Title: Rat maternal liver metabolites across pregnancy, lactation, involution and recovery (positive-mode LC-MS)

Livers were taken from female rats that had never been pregnant, and at set points during pregnancy, at day 10 of lactation, on several days of post-lactation involution, and four weeks into regression. During pregnancy and lactation the maternal liver enlarges to meet the demands of the fetus and milk production. Afterwards it shrinks back toward its earlier size. Metabolites were extracted with methanol, acetonitrile and water and measured by reversed-phase LC-MS in positive ion mode.

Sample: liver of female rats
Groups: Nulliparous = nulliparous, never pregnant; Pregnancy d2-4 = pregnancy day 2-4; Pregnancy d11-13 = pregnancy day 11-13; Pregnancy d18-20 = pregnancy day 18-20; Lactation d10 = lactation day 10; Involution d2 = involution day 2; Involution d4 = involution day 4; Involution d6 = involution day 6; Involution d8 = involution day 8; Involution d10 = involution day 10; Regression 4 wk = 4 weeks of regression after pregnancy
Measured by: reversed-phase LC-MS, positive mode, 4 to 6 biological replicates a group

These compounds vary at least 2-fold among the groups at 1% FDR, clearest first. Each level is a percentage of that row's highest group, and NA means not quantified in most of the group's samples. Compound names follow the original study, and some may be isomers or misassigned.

metabolite,Nulliparous,Pregnancy d2-4,Pregnancy d11-13,Pregnancy d18-20,Lactation d10,Involution d2,Involution d4,Involution d6,Involution d8,Involution d10,Regression 4 wk
gamma-Glutamyltaurine,6,13,28,67,63,57,74,100,84,78,60
LPC 14:0,10,21,33,30,48,100,63,29,29,23,20
N-Myristoylethanolamine,8,27,60,52,100,96,60,37,51,46,27
N6-Methyllysine,12,12,16,31,24,43,100,39,34,35,40
Putrescine,20,29,29,100,49,45,22,22,18,22,20
"5,10-Methenyltetrahydrofolic acid",100,100,96,75,32,20,20,22,39,44,60
Folic acid,33,47,40,9,39,70,100,42,44,22,48
Threonine,61,55,65,58,22,100,44,37,53,53,52
Spermine,94,100,84,64,58,25,25,21,23,16,27
CAR 3:0,65,65,68,100,25,35,56,56,46,58,70
Hypotaurine,28,24,30,61,31,99,100,56,34,27,22
Homocitrulline,55,51,66,78,90,74,100,46,27,31,53
5'-Phosphoribosyl-N-formylglycinamide,5,13,27,9,5,100,76,8,12,13,9
Glucosamine 1-phosphate,19,8,16,100,59,71,30,23,27,38,18
Methionine sulfoxide,28,31,34,50,100,52,40,27,27,31,29
N-Palmitoleoyl ethanolamine,26,60,74,54,81,75,73,57,86,100,53
CAR 4:0,94,92,93,100,52,53,85,65,60,31,53
Spermidine,40,50,73,100,77,65,52,62,44,37,41
4-Aminobenzoic acid,42,46,57,90,97,100,56,54,49,48,41
N-Pentadecanoyl ethanolamine,35,29,84,63,59,91,87,59,100,66,52
S-Adenosylmethionine,37,49,48,60,68,100,98,85,89,76,76
gamma-Glutamylputrescine,41,28,29,54,41,81,64,100,69,73,72
4-Acetamidobutanoic acid,42,54,54,52,54,39,100,52,56,49,46
S-Ribosylhomocysteine,91,98,100,91,54,51,42,48,60,65,77
Carnitine,81,90,69,100,46,74,67,60,61,70,82
N-Acetylornithine,48,58,100,44,90,86,75,52,87,58,54
Glucosamine,100,81,75,56,60,39,59,63,57,65,69
Hydroxydodecanedioic acid,80,48,86,92,87,79,100,48,44,43,53
Guanosine,67,72,83,75,51,44,29,80,76,100,94
Argininosuccinic acid,69,76,82,47,49,58,90,74,91,79,100
Guanine,70,85,81,82,66,51,36,94,86,100,96
N5-Methylglutamine,47,47,38,46,100,75,55,53,54,71,52
Valine,84,97,100,64,83,83,42,45,93,84,77
Serine,58,73,83,59,38,100,55,44,59,64,49
N-Acetylneuraminic acid,62,100,71,74,48,63,61,60,51,69,68
trans-4-Hydroxyproline,65,100,81,78,68,46,52,80,96,90,66
Nicotinamide,79,99,83,79,56,47,40,75,78,100,92
Adenosine,75,100,84,82,93,51,35,93,80,89,81
Pantothenol,56,54,45,64,71,67,100,75,48,61,49
Guanidoacetic acid,59,100,85,69,48,56,83,74,73,79,75

The polyamines putrescine and spermidine are highest late in pregnancy, in keeping with growth of the liver at that stage. Spermine, by contrast, is highest in never-pregnant and early-pregnant liver and lowest during involution. Several signals, including LPC 14:0, N-myristoylethanolamine and S-adenosylmethionine, peak around lactation or early involution, and many names come from matching masses to a library, so some identifications are tentative.